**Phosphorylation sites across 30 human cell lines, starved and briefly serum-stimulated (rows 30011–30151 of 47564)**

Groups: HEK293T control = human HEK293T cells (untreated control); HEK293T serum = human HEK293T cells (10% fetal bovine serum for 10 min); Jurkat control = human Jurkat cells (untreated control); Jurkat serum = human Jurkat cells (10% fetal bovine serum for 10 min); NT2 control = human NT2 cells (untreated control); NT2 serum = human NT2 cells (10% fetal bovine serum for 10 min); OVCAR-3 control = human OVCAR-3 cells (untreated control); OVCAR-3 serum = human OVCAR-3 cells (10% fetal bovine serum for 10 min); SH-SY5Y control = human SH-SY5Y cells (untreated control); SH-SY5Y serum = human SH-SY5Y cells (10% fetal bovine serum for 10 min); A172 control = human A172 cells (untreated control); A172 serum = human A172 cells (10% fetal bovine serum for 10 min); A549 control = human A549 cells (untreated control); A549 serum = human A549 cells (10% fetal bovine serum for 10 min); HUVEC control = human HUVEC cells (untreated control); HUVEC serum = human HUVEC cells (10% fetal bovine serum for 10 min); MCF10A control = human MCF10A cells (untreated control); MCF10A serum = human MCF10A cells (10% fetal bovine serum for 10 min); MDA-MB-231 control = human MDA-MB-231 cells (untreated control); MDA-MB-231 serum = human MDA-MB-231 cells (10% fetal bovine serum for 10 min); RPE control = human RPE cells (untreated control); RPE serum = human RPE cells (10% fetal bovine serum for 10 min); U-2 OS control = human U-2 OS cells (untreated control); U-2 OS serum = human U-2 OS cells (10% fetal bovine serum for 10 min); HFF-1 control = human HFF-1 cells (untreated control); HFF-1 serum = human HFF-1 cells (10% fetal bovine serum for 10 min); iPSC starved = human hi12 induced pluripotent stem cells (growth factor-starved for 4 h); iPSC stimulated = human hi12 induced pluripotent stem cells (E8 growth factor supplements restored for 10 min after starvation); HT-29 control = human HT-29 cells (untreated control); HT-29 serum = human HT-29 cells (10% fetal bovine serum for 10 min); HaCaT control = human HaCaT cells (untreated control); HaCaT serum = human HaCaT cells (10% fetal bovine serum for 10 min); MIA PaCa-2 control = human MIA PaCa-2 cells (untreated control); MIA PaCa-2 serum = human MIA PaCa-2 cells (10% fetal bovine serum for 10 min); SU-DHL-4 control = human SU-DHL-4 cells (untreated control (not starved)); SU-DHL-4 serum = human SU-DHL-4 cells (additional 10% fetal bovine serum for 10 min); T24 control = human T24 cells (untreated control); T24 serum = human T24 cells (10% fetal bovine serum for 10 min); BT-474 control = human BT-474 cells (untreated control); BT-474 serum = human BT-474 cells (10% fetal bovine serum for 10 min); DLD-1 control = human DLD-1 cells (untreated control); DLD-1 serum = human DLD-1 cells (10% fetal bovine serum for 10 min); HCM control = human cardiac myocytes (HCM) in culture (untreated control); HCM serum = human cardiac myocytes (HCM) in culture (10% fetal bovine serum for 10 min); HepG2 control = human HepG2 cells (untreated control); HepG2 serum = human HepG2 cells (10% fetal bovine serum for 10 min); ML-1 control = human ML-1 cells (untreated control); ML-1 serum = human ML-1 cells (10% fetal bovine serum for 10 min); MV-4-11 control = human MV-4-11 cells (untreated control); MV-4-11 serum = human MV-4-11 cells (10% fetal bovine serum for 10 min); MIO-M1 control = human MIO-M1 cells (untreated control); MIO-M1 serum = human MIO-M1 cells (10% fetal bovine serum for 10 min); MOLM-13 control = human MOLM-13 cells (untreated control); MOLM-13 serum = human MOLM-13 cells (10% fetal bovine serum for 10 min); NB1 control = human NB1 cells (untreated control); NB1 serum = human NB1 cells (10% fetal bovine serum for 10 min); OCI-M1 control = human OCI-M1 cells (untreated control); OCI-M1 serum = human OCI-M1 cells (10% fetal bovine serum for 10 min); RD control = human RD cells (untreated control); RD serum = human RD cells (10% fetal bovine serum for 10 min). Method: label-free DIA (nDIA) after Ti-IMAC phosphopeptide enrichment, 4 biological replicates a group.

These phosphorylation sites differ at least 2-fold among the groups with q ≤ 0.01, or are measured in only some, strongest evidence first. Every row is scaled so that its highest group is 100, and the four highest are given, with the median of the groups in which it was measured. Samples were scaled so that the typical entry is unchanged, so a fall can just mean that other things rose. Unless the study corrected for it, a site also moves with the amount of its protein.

| gene | site | accession | description | levels |
| --- | --- | --- | --- | --- |
| GAPDH | S241 | P04406 | Glyceraldehyde-3-phosphate dehydrogenase | NT2 serum (100), NT2 control (98), ML-1 control (50), MIO-M1 control (44), median of 26 (21) |
| ZNF644 | S1074 | Q9H582 | Zinc finger protein 644 | OCI-M1 control (100), OCI-M1 serum (76), Jurkat serum (66), MV-4-11 control (57), median of 28 (20) |
| LTBP1 | S325 | Q14766 | Latent-transforming growth factor beta-binding protein 1 | HFF-1 control (100), HFF-1 serum (100), HUVEC control (6), HUVEC serum (4) |
| ATG2B | S236 | Q96BY7 | Autophagy-related protein 2 homolog B | MCF10A control (100), SU-DHL-4 control (86), A549 serum (86), MCF10A serum (83), median of 36 (22) |
| TRIM29 | S489 | Q14134 | Tripartite motif-containing protein 29 | HaCaT control (100), HaCaT serum (89), MCF10A serum (48), HT-29 serum (27), median of 8 (24) |
| POLD4 | T8 | Q9HCU8 | DNA polymerase delta subunit 4 | HCM serum (100), A172 serum (96), ML-1 serum (90), BT-474 serum (74), median of 18 (24) |
| MAP3K12 | S269 | Q12852 | Mitogen-activated protein kinase kinase kinase 12 | NB1 control (100), NB1 serum (83), A172 control (53), A172 serum (50), median of 8 (10) |
| DR1 | S105 | Q01658 | Protein Dr1 | OVCAR-3 serum (100), DLD-1 serum (67), MIO-M1 serum (38), MOLM-13 control (33), median of 10 (22) |
| FBF1 | S328 | Q8TES7 | Fas-binding factor 1 | MIO-M1 serum (100), MV-4-11 control (87), MV-4-11 serum (68), HaCaT serum (62), median of 18 (16) |
| TOP2B | S1473 | Q02880 | DNA topoisomerase 2-beta | SH-SY5Y serum (100), U-2 OS serum (86), NB1 control (78), BT-474 serum (68), median of 14 (33) |
| USP14 | Y136 | P54578 | Ubiquitin carboxyl-terminal hydrolase 14 | BT-474 control (100), MDA-MB-231 serum (87), NB1 control (35), NB1 serum (26), median of 14 (6) |
| MSANTD7 | S225 | A0A1W2PQ72 | Myb/SANT-like DNA-binding domain-containing protein 7 | SU-DHL-4 control (100), OCI-M1 control (91), NB1 control (87), SU-DHL-4 serum (75), median of 18 (35) |
| AMER1 | S318 | Q5JTC6 | APC membrane recruitment protein 1 | NT2 serum (100), HEK293T serum (67), U-2 OS serum (57), OCI-M1 control (41), median of 14 (27) |
| ARMCX2 | S67 | Q7L311 | Armadillo repeat-containing X-linked protein 2 | ML-1 control (100), ML-1 serum (77), RD control (47), MIO-M1 control (19), median of 8 (4) |
| SMAP | S82 | O00193 | Small acidic protein | U-2 OS serum (100), iPSC starved (92), HUVEC control (77), A172 serum (76), median of 24 (37) |
| SAP30L | T104 | Q9HAJ7 | Histone deacetylase complex subunit SAP30L | U-2 OS serum (100), U-2 OS control (20), NT2 serum (4), SH-SY5Y serum (3), median of 10 (2) |
| INA | S2 | Q16352 | Alpha-internexin | NB1 serum (100), NB1 control (97), SH-SY5Y serum (5), SH-SY5Y control (4) |
| ARHGAP29 | S528 | Q52LW3 | Rho GTPase-activating protein 29 | HCM control (100), HCM serum (34), MDA-MB-231 control (5), HT-29 control (3), median of 6 (3) |
| PLEKHA4 | S652 | Q9H4M7 | Pleckstrin homology domain-containing family A member 4 | HCM serum (100), HCM control (56), ML-1 serum (17), OVCAR-3 control (16), median of 10 (11) |
| TASOR | S694 | Q9UK61 | Protein TASOR | T24 serum (100), MIA PaCa-2 serum (52), SU-DHL-4 serum (17), MIA PaCa-2 control (9), median of 6 (9) |
| CSNK1A1 | T321 | P48729 | Casein kinase I isoform alpha | HaCaT control (100), HT-29 control (73), HT-29 serum (67), Jurkat serum (65), median of 60 (38) |
| ITPKC | S190 | Q96DU7 | Inositol-trisphosphate 3-kinase C | Jurkat serum (100), Jurkat control (84), MCF10A serum (65), OVCAR-3 serum (51), median of 8 (26) |
| ARPP19 | S23 | P56211 | cAMP-regulated phosphoprotein 19 | Jurkat control (100), T24 control (77), SU-DHL-4 control (71), T24 serum (63), median of 14 (25) |
| C15orf39 | S467 | Q6ZRI6 | Uncharacterized protein C15orf39 | MV-4-11 control (100), MV-4-11 serum (66), HT-29 control (48), HT-29 serum (25), median of 24 (11) |
| DCAF6 | S18 | Q58WW2 | DDB1- and CUL4-associated factor 6 | MCF10A control (100), MCF10A serum (91), MIA PaCa-2 serum (29), MOLM-13 serum (18), median of 16 (7) |
| FEZ2 | S217 | Q9UHY8 | Fasciculation and elongation protein zeta-2 | HUVEC serum (100), MCF10A serum (94), MIA PaCa-2 serum (82), HepG2 serum (80), median of 14 (49) |
| TRPM7 | T555 | Q96QT4 | Transient receptor potential cation channel subfamily M member 7 | HaCaT control (100), HaCaT serum (83), HUVEC serum (24), HUVEC control (10), median of 6 (10) |
| POM121C | T965 | A8CG34 | Nuclear envelope pore membrane protein POM 121C | HFF-1 serum (100), MIO-M1 serum (82), DLD-1 serum (68), MCF10A serum (47), median of 8 (6) |
| ASAP1 | Y767 | Q9ULH1 | Arf-GAP with SH3 domain, ANK repeat and PH domain-containing protein 1 | RPE control (100), HUVEC control (96), HUVEC serum (73), A549 serum (26), median of 20 (12) |
| SLC9A1 | T685 | P19634 | Sodium/hydrogen exchanger 1 | MIO-M1 serum (100), HFF-1 serum (100), ML-1 serum (87), A172 serum (19), median of 16 (5) |
| BPTF | S1617 | Q12830 | Nucleosome-remodeling factor subunit BPTF | Jurkat serum (100), Jurkat control (93), HEK293T serum (65), HepG2 control (62), median of 28 (18) |
| RNF40 | S528 | O75150 | E3 ubiquitin-protein ligase BRE1B | NT2 control (100), SU-DHL-4 control (99), NT2 serum (87), SH-SY5Y serum (86), median of 14 (39) |
| SLITRK4 | S765 | Q8IW52 | SLIT and NTRK-like protein 4 | HCM control (100), HCM serum (46), MDA-MB-231 control (4), MDA-MB-231 serum (<1) |
| RNF2 | S99 | Q99496 | E3 ubiquitin-protein ligase RING2 | MOLM-13 control (100), MOLM-13 serum (90), SU-DHL-4 control (9), SU-DHL-4 serum (<1) |
| KTN1 | Y233 | Q86UP2 | Kinectin | MIA PaCa-2 control (100), U-2 OS control (77), MIA PaCa-2 serum (76), HaCaT serum (45), median of 18 (20) |
| CSNK1D | S384 | P48730 | Casein kinase I isoform delta | MCF10A control (100), HFF-1 control (68), HUVEC control (66), MCF10A serum (62), median of 14 (36) |
| LCP1 | S265 | P13796 | Plastin-2 | SU-DHL-4 serum (100), SU-DHL-4 control (34), OCI-M1 serum (15), MCF10A serum (15), median of 14 (7) |
| MORC3 | S876 | Q14149 | MORC family CW-type zinc finger protein 3 | MV-4-11 control (100), MV-4-11 serum (88), Jurkat control (51), Jurkat serum (48), median of 12 (18) |
| ZFHX4 | S1455 | Q86UP3 | Zinc finger homeobox protein 4 | HEK293T serum (100), HEK293T control (79), OVCAR-3 serum (43), OVCAR-3 control (40), median of 18 (14) |
| MGRN1 | S506 | O60291 | E3 ubiquitin-protein ligase MGRN1 | MV-4-11 control (100), MOLM-13 serum (80), A172 serum (74), U-2 OS serum (73), median of 20 (32) |
| ALDOA | S132 | P04075 | Fructose-bisphosphate aldolase A | MIO-M1 serum (100), HCM serum (100), MIO-M1 control (87), HCM control (84), median of 18 (31) |
| DRP2 | S495 | Q13474 | Dystrophin-related protein 2 | MIO-M1 serum (100), MIO-M1 control (99), ML-1 control (77), ML-1 serum (66), median of 8 (19) |
| ANKRD63 | S313 | C9JTQ0 | Ankyrin repeat domain-containing protein 63 | NB1 control (100), NB1 serum (61), HEK293T serum (46), HEK293T control (23), median of 8 (6) |
| BCAR3 | Y42 | O75815 | Breast cancer anti-estrogen resistance protein 3 | A172 serum (100), OVCAR-3 serum (62), HFF-1 serum (48), HCM serum (42), median of 26 (11) |
| NACA | T1128 | E9PAV3 | Nascent polypeptide-associated complex subunit alpha, muscle-specific form | RD serum (100), RD control (38), MDA-MB-231 control (7), MDA-MB-231 serum (2) |
| EMSY | S173 | Q7Z589 | BRCA2-interacting transcriptional repressor EMSY | HT-29 serum (100), HT-29 control (94), BT-474 control (88), BT-474 serum (85), median of 60 (36) |
| CBX2 | S520 | Q14781 | Chromobox protein homolog 2 | iPSC starved (100), iPSC stimulated (90), SH-SY5Y serum (75), HepG2 control (66), median of 14 (42) |
| TSEN54 | S230 | Q7Z6J9 | tRNA-splicing endonuclease subunit Sen54 | A549 serum (100), MCF10A control (94), A549 control (87), Jurkat serum (78), median of 58 (28) |
| ESYT1 | S785 | Q9BSJ8 | Extended synaptotagmin-1 | MOLM-13 serum (100), MOLM-13 control (66), OCI-M1 control (29), SU-DHL-4 control (29), median of 18 (11) |
| MIER1 | S372 | Q8N108 | Mesoderm induction early response protein 1 | SH-SY5Y control (100), HT-29 control (53), HEK293T control (48), T24 serum (48), median of 32 (18) |
| RABGAP1L | S22 | Q5R372 | Rab GTPase-activating protein 1-like | SU-DHL-4 serum (100), SU-DHL-4 control (25), RPE control (14), RPE serum (6), median of 12 (2) |
| MTF1 | S305 | Q14872 | Metal regulatory transcription factor 1 | MCF10A serum (100), OVCAR-3 serum (45), ML-1 serum (30), U-2 OS serum (17), median of 12 (7) |
| C2CD5 | S295 | Q86YS7 | C2 domain-containing protein 5 | NT2 control (100), NT2 serum (86), MIA PaCa-2 serum (78), RPE serum (71), median of 60 (44) |
| BAZ2B | S1541 | Q9UIF8 | Bromodomain adjacent to zinc finger domain protein 2B | MOLM-13 serum (100), MOLM-13 control (97), HT-29 serum (87), HT-29 control (72), median of 22 (48) |
| DACT3 | S472 | Q96B18 | Dapper homolog 3 | MIO-M1 serum (100), HCM control (53), MIO-M1 control (41), HCM serum (38), median of 10 (9) |
| ZFYVE26 | S703 | Q68DK2 | Zinc finger FYVE domain-containing protein 26 | HCM serum (100), U-2 OS control (98), A172 control (65), HCM control (64), median of 50 (33) |
| PTGR3 | S282 | Q8N4Q0 | Prostaglandin reductase 3 | OCI-M1 serum (100), BT-474 control (96), OCI-M1 control (93), DLD-1 control (70), median of 24 (31) |
| ZNF704 | S367 | Q6ZNC4 | Zinc finger protein 704 | SH-SY5Y serum (100), BT-474 control (96), SH-SY5Y control (93), BT-474 serum (78), median of 8 (70) |
| IFT74 | T138 | Q96LB3 | Intraflagellar transport protein 74 homolog | SH-SY5Y serum (100), SH-SY5Y control (71), A549 control (37), A549 serum (33), median of 6 (33) |
| CTNNA1 | S118 | P35221 | Catenin alpha-1 | HCM control (100), OVCAR-3 control (49), OVCAR-3 serum (42), HT-29 control (27), median of 10 (20) |
| ASH1L | S1746 | Q9NR48 | Histone-lysine N-methyltransferase ASH1L | A172 control (100), HFF-1 control (52), HFF-1 serum (50), Jurkat serum (18), median of 6 (18) |
| CHLSN | S36 | Q9BRJ6 | Protein cholesin | BT-474 control (100), MIA PaCa-2 control (96), HaCaT control (83), Jurkat serum (69), median of 24 (32) |
| ATG14 | S29 | Q6ZNE5 | Beclin 1-associated autophagy-related key regulator | U-2 OS serum (100), U-2 OS control (78), MDA-MB-231 control (13), MDA-MB-231 serum (<1) |
| PITPNM2 | S666 | Q9BZ72 | Membrane-associated phosphatidylinositol transfer protein 2 | NT2 control (100), RPE control (100), NT2 serum (70), RPE serum (2) |
| PHF20L1 | S435 | A8MW92 | PHD finger protein 20-like protein 1 | SU-DHL-4 serum (100), HT-29 serum (81), Jurkat control (71), SU-DHL-4 control (60), median of 8 (4) |
| SESN3 | S7 | P58005 | Sestrin-3 | HCM control (100), MIO-M1 control (77), MIO-M1 serum (52), OVCAR-3 control (16), median of 10 (9) |
| BCLAF1 | S290 | Q9NYF8 | Bcl-2-associated transcription factor 1 | SH-SY5Y serum (100), HEK293T control (99), SH-SY5Y control (90), HEK293T serum (88), median of 60 (50) |
| TCF4 | S484 | P15884 | Transcription factor 4 | SH-SY5Y control (100), SH-SY5Y serum (90), NB1 serum (25), NB1 control (23), median of 6 (23) |
| CSDC2 | S7 | Q9Y534 | Cold shock domain-containing protein C2 | U-2 OS control (100), U-2 OS serum (47), A172 control (10), A172 serum (4) |
| SETDB1 | T976 | Q15047 | Histone-lysine N-methyltransferase SETDB1 | iPSC starved (100), iPSC stimulated (90), NT2 control (30), NB1 serum (19), median of 12 (13) |
| BCLAF1 | S243 | Q9NYF8 | Bcl-2-associated transcription factor 1 | HepG2 serum (100), HepG2 control (<1) |
| RBM6 | S44 | P78332 | RNA-binding protein 6 | OVCAR-3 control (100), NT2 serum (89), OVCAR-3 serum (84), SH-SY5Y control (34), median of 14 (14) |
| FYB1 | S573 | O15117 | FYN-binding protein 1 | MV-4-11 control (100), MV-4-11 serum (70), Jurkat serum (24), Jurkat control (21), median of 6 (21) |
| JPH2 | S484 | Q9BR39 | Junctophilin-2 | MIO-M1 control (100), HFF-1 control (45), RPE control (16), MIO-M1 serum (10), median of 6 (10) |
| TBX2 | S384 | Q13207 | T-box transcription factor TBX2 | HCM serum (100), HCM control (92), RD control (23), HFF-1 control (23), median of 18 (10) |
| LZTS3 | S493 | O60299 | Leucine zipper putative tumor suppressor 3 | OVCAR-3 serum (100), OVCAR-3 control (47), HEK293T serum (11), HEK293T control (<1) |
| SMURF2 | S44 | Q9HAU4 | E3 ubiquitin-protein ligase SMURF2 | HCM serum (100), RD control (63), RD serum (49), HFF-1 control (47), median of 14 (20) |
| TGFB1I1 | S9 | O43294 | Transforming growth factor beta-1-induced transcript 1 protein | A172 serum (100), HFF-1 control (67), HFF-1 serum (63), MDA-MB-231 serum (58), median of 22 (19) |
| COLGALT1 | S612 | Q8NBJ5 | Procollagen galactosyltransferase 1 | MOLM-13 control (100), MOLM-13 serum (99), T24 serum (56), HepG2 serum (26), median of 12 (11) |
| IRX5 | S357 | P78411 | Iroquois-class homeodomain protein IRX-5 | BT-474 control (100), BT-474 serum (77), MV-4-11 control (42), ML-1 control (34), median of 24 (8) |
| HSP90AB1 | T285 | P08238 | Heat shock protein HSP 90-beta | MCF10A serum (100), DLD-1 serum (77), MCF10A control (71), DLD-1 control (68), median of 34 (42) |
| KIF23 | Y881 | Q02241 | Kinesin-like protein KIF23 | MIO-M1 serum (100), MIO-M1 control (90), RD serum (70), RD control (66), median of 6 (66) |
| OSBP | T326 | P22059 | Oxysterol-binding protein 1 | HFF-1 serum (100), HUVEC serum (49), HCM serum (41), HFF-1 control (37), median of 6 (37) |
| NAV1 | S1381 | Q8NEY1 | Neuron navigator 1 | HCM control (100), T24 serum (83), HCM serum (2), T24 control (<1) |
| SRRM2 | T866 | Q9UQ35 | Serine/arginine repetitive matrix protein 2 | NT2 control (100), NT2 serum (78), SU-DHL-4 control (78), RPE control (77), median of 60 (57) |
| TNFAIP3 | S423 | P21580 | Tumor necrosis factor alpha-induced protein 3 | HCM serum (100), HCM control (37), MCF10A control (24), MCF10A serum (19), median of 10 (3) |
| OBI1 | S553 | Q5W0B1 | ORC ubiquitin ligase 1 | MOLM-13 serum (100), MOLM-13 control (52), SU-DHL-4 serum (50), Jurkat control (48), median of 8 (46) |
| ZNRF1 | S50 | Q8ND25 | E3 ubiquitin-protein ligase ZNRF1 | HepG2 serum (100), HCM control (83), NT2 control (80), SH-SY5Y control (64), median of 14 (45) |
| EIF3H | S316 | O15372 | Eukaryotic translation initiation factor 3 subunit H | HepG2 serum (100), HepG2 control (81), RD control (16), HT-29 control (12), median of 10 (4) |
| DDX1 | S481 | Q92499 | ATP-dependent RNA helicase DDX1 | RPE control (100), A549 control (99), SU-DHL-4 control (96), HEK293T serum (95), median of 60 (59) |
| COL4A1 | S656 | P02462 | Collagen alpha-1(IV) chain | HCM serum (100), RD serum (33), RD control (26), HCM control (24), median of 8 (14) |
| MYRF | S261 | Q9Y2G1 | Myelin regulatory factor | A549 control (100), A549 serum (72), HT-29 serum (22), HT-29 control (18), median of 10 (12) |
| INF2 | T1199 | Q27J81 | Inverted formin-2 | MIA PaCa-2 serum (100), MIA PaCa-2 control (63), BT-474 serum (3), BT-474 control (1) |
| SEC16A | S1014 | O15027 | Protein transport protein Sec16A | BT-474 serum (100), BT-474 control (98), OCI-M1 control (4), OCI-M1 serum (1) |
| EP300 | S1038 | Q09472 | Histone acetyltransferase p300 | iPSC starved (100), MOLM-13 control (91), MV-4-11 control (91), MV-4-11 serum (89), median of 60 (57) |
| CDC5L | S277 | Q99459 | Cell division cycle 5-like protein | NB1 serum (100), RPE serum (92), NB1 control (32), RPE control (15), median of 6 (15) |
| UHRF1 | S76 | Q96T88 | E3 ubiquitin-protein ligase UHRF1 | RD control (100), RD serum (93), MOLM-13 serum (58), MOLM-13 control (56), median of 24 (35) |
| ATAD5 | S44 | Q96QE3 | ATPase family AAA domain-containing protein 5 | MOLM-13 control (100), MOLM-13 serum (98), HEK293T serum (55), Jurkat control (51), median of 10 (44) |
| ARPC5 | S140 | O15511 | Actin-related protein 2/3 complex subunit 5 | MOLM-13 serum (100), MOLM-13 control (81), MCF10A serum (28), MV-4-11 serum (20), median of 14 (16) |
| CNKSR2 | S756 | Q8WXI2 | Connector enhancer of kinase suppressor of ras 2 | NB1 control (100), NB1 serum (97), iPSC starved (61), iPSC stimulated (35), median of 12 (13) |
| FSBP | S206 | O95073 | Fibrinogen silencer-binding protein | HepG2 serum (100), HepG2 control (63), iPSC stimulated (63), iPSC starved (59), median of 14 (12) |
| CEP350 | S707 | Q5VT06 | Centrosome-associated protein 350 | MCF10A serum (100), MCF10A control (73), SH-SY5Y serum (55), NB1 serum (35), median of 6 (35) |
| FBXO38 | S740 | Q6PIJ6 | F-box only protein 38 | HepG2 serum (100), A172 serum (91), A172 control (86), ML-1 serum (86), median of 44 (46) |
| ZZZ3 | S625 | Q8IYH5 | ZZ-type zinc finger-containing protein 3 | Jurkat serum (100), Jurkat control (73), HEK293T serum (59), NT2 serum (58), median of 14 (30) |
| RBM10 | S89 | P98175 | RNA-binding protein 10 | HT-29 control (100), HT-29 serum (93), A549 control (92), SU-DHL-4 control (91), median of 60 (65) |
| CREB3L4 | Y113 | Q8TEY5 | Cyclic AMP-responsive element-binding protein 3-like protein 4 | MV-4-11 serum (100), OVCAR-3 serum (82), NB1 control (81), NB1 serum (72), median of 28 (25) |
| CEP164 | S430 | Q9UPV0 | Centrosomal protein of 164 kDa | RD serum (100), NB1 control (97), HepG2 serum (88), OCI-M1 serum (68), median of 24 (41) |
| EXOC2 | S422 | Q96KP1 | Exocyst complex component 2 | OVCAR-3 control (100), SH-SY5Y control (99), RPE control (59), OVCAR-3 serum (33), median of 8 (23) |
| HDDC2 | S3 | Q7Z4H3 | 5'-deoxynucleotidase HDDC2 | HEK293T serum (100), HEK293T control (94), SU-DHL-4 control (51), HT-29 serum (50), median of 18 (37) |
| BEND3 | S68 | Q5T5X7 | BEN domain-containing protein 3 | iPSC stimulated (100), iPSC starved (92), OVCAR-3 control (44), NT2 serum (42), median of 14 (22) |
| CLPB | S668 | Q9H078 | Mitochondrial disaggregase | OCI-M1 serum (100), OCI-M1 control (80), Jurkat serum (20), MV-4-11 control (14), median of 6 (14) |
| SRRM2 | S1876 | Q9UQ35 | Serine/arginine repetitive matrix protein 2 | T24 serum (100), SU-DHL-4 control (95), HFF-1 serum (92), NT2 control (92), median of 54 (21) |
| RBBP8 | Y228 | Q99708 | DNA endonuclease RBBP8 | HaCaT control (100), HaCaT serum (93), OCI-M1 serum (65), OCI-M1 control (64), median of 14 (21) |
| INCENP | S311 | Q9NQS7 | Inner centromere protein | NT2 control (100), HEK293T control (97), HaCaT control (92), T24 control (83), median of 14 (57) |
| PKP2 | S227 | Q99959 | Plakophilin-2 | DLD-1 control (100), DLD-1 serum (<1) |
| RPL12 | S126 | P30050 | Large ribosomal subunit protein uL11 | SU-DHL-4 serum (100), SU-DHL-4 control (91), HaCaT control (34), OVCAR-3 serum (24), median of 10 (22) |
| LAT2 | S51 | Q9GZY6 | Linker for activation of T-cells family member 2 | SU-DHL-4 control (100), MOLM-13 control (98), MOLM-13 serum (94), SU-DHL-4 serum (87), median of 12 (42) |
| CDON | S1131 | Q4KMG0 | Cell adhesion molecule-related/down-regulated by oncogenes | RD control (100), RD serum (96), NB1 serum (36), NB1 control (29), median of 6 (29) |
| PIP4P2 | S14 | Q8N4L2 | Type 2 phosphatidylinositol 4,5-bisphosphate 4-phosphatase | HCM serum (100), DLD-1 serum (55), HCM control (1), DLD-1 control (<1) |
| CDK16 | S480 | Q00536 | Cyclin-dependent kinase 16 | MIO-M1 serum (100), HCM control (85), HEK293T serum (69), HEK293T control (63), median of 28 (23) |
| FYN | T75 | P06241 | Tyrosine-protein kinase Fyn | HFF-1 control (100), HFF-1 serum (82), HUVEC serum (58), HUVEC control (56), median of 10 (21) |
| PARP4 | S1227 | Q9UKK3 | Protein mono-ADP-ribosyltransferase PARP4 | HaCaT serum (100), MV-4-11 serum (49), MV-4-11 control (38), A549 control (15), median of 12 (8) |
| ABI2 | Y371 | Q9NYB9 | Abl interactor 2 | HEK293T control (100), HaCaT serum (48), HaCaT control (33), MV-4-11 control (12), median of 12 (7) |
| HNRNPH1 | S281 | P31943 | Heterogeneous nuclear ribonucleoprotein H | SU-DHL-4 serum (100), NT2 control (99), MOLM-13 serum (93), MOLM-13 control (93), median of 36 (29) |
| NACA | T1243 | E9PAV3 | Nascent polypeptide-associated complex subunit alpha, muscle-specific form | RD serum (100), RD control (38), MDA-MB-231 control (7), MDA-MB-231 serum (2) |
| UTRN | S2482 | P46939 | Utrophin | HepG2 serum (100), HepG2 control (98), MIO-M1 control (21), MIO-M1 serum (21), median of 12 (10) |
| ATXN2L | S449 | Q8WWM7 | Ataxin-2-like protein | HepG2 control (100), HepG2 serum (94), HUVEC control (85), MIA PaCa-2 serum (85), median of 60 (56) |
| POLR1G | T19 | O15446 | DNA-directed RNA polymerase I subunit RPA34 | SU-DHL-4 control (100), HCM serum (21), HEK293T serum (9), HEK293T control (5), median of 10 (2) |
| NBEAL2 | S2742 | Q6ZNJ1 | Neurobeachin-like protein 2 | MCF10A serum (100), OVCAR-3 control (88), OVCAR-3 serum (86), OCI-M1 control (74), median of 18 (35) |
| BCR | S369 | P11274 | Breakpoint cluster region protein | HUVEC control (100), SU-DHL-4 control (86), SU-DHL-4 serum (84), ML-1 control (50), median of 16 (16) |
| DISP2 | S1175 | A7MBM2 | Protein dispatched homolog 2 | HaCaT serum (100), ML-1 serum (71), ML-1 control (69), HaCaT control (45), median of 14 (8) |
| SCAP | S838 | Q12770 | Sterol regulatory element-binding protein cleavage-activating protein | OVCAR-3 serum (100), U-2 OS serum (96), NT2 serum (71), MCF10A serum (60), median of 36 (28) |
| PACSIN2 | S313 | Q9UNF0 | Protein kinase C and casein kinase substrate in neurons protein 2 | ML-1 serum (100), MCF10A serum (63), U-2 OS serum (52), MV-4-11 control (42), median of 20 (20) |
| TBX5 | S272 | Q99593 | T-box transcription factor TBX5 | NB1 serum (100), NB1 control (97), HFF-1 control (47), HFF-1 serum (32), median of 8 (6) |
| PPIA | T68 | P62937 | Peptidyl-prolyl cis-trans isomerase A | NT2 control (100), NT2 serum (92), HEK293T serum (55), HEK293T control (50), median of 6 (50) |
| MACF1 | T2005 | Q9UPN3 | Microtubule-actin cross-linking factor 1, isoforms 1/2/3/4/5 | HUVEC serum (100), HUVEC control (<1) |
| FLNB | S2487 | O75369 | Filamin-B | HUVEC serum (100), HUVEC control (61), MCF10A serum (49), MDA-MB-231 serum (25), median of 16 (8) |
| SNRPA | T131 | P09012 | U1 small nuclear ribonucleoprotein A | MIO-M1 control (100), iPSC starved (98), T24 control (91), MV-4-11 serum (82), median of 60 (44) |
| SYCE2 | T144 | Q6PIF2 | Synaptonemal complex central element protein 2 | MV-4-11 serum (100), MV-4-11 control (91), OCI-M1 serum (72), Jurkat serum (67), median of 12 (27) |
| PPP1R15B | S508 | Q5SWA1 | Protein phosphatase 1 regulatory subunit 15B | MIA PaCa-2 control (100), Jurkat control (97), MIA PaCa-2 serum (71), Jurkat serum (24), median of 10 (7) |
| CCDC77 | S44 | Q9BR77 | Coiled-coil domain-containing protein 77 | OCI-M1 serum (100), OCI-M1 control (97), NT2 serum (68), NT2 control (39), median of 16 (15) |